## Polar metabolites in mouse erythroleukemia (MEL) cells grown in high or low folic acid, with or without PKC inhibition

Mouse erythroleukemia (MEL) cells were cultured for six days in RPMI containing either 2000 nM or 100 nM folic acid, each with vehicle or with GF109203X, a bisindolylmaleimide inhibitor of protein kinase C. Folate carries one-carbon units needed to build purines and thymidylate, and erythroid cells are especially sensitive to its shortage, as seen in megaloblastic anemia. The study proposes that mild folate depletion pushes erythroid progenitors into premature differentiation through PKC, so blocking PKC tests that link. Polar metabolites were measured by targeted HILIC LC-MS against a library of standards.

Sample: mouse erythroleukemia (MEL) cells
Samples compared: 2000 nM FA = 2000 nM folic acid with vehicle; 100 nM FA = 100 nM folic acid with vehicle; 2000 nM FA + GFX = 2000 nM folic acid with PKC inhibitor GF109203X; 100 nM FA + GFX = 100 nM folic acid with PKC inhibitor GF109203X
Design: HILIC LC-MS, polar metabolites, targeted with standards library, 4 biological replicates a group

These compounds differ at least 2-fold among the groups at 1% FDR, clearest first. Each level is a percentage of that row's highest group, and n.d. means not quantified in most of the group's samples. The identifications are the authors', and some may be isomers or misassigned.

| metabolite | 2000 nM FA | 100 nM FA | 2000 nM FA + GFX | 100 nM FA + GFX |
| --- | --- | --- | --- | --- |
| Guanosine | 4 | 1 | 55 | 100 |
| Inosine | 100 | 5 | 57 | 76 |
| Phosphoserine | 6 | 66 | 100 | 83 |
| Cytidine | 2 | 3 | 54 | 100 |
| Sedoheptulose 7-phosphate | 100 | 11 | 13 | 10 |
| Guanine | 6 | 2 | 54 | 100 |
| Pseudouridine | 7 | 11 | 57 | 100 |
| Coenzyme A | 85 | 100 | 34 | 7 |
| Argininosuccinic acid | 100 | 40 | 37 | 17 |
| IMP | 84 | 100 | 17 | 15 |
| Citric acid | 87 | 100 | 33 | 10 |
| Isocitric acid | 86 | 100 | 36 | 10 |
| dUMP | 7 | 100 | 17 | 7 |
| Glycerophosphocholine | 27 | 28 | 81 | 100 |
| Choline | 25 | 29 | 85 | 100 |
| Hexose phosphate | 100 | 41 | 47 | 26 |
| Ribose 1-phosphate | 36 | 100 | 36 | 5 |
| Phosphocholine | 100 | 49 | 66 | 24 |
| S-Adenosylhomocysteine | 100 | 83 | 55 | 23 |
| Glycine | 100 | 70 | 78 | 30 |
| Dihydroxyacetone phosphate | 100 | 29 | 83 | 49 |
| Cystathionine | 70 | 69 | 100 | 28 |
| Phosphoenolpyruvic acid | 32 | 46 | 100 | 49 |
| N-Acetylglutamic acid | 100 | 62 | 26 | 28 |
| UMP | 100 | 66 | 32 | 27 |
| 5'-Methylthioadenosine | 100 | 73 | 62 | 28 |
| FAD | 55 | 100 | 68 | 35 |
| Fructose 1,6-bisphosphate | 100 | 45 | 69 | 53 |

dUMP peaks in low-folate cells given vehicle, in line with thymidylate synthase needing a folate-bound one-carbon unit to convert it to dTMP. With GF109203X, nucleosides and bases (guanosine, cytidine, guanine, pseudouridine) and choline and glycerophosphocholine rise, most strongly under low folate, while citrate, isocitrate and coenzyme A fall. GF109203X also inhibits kinases outside the PKC family, so not every shift need come from PKC.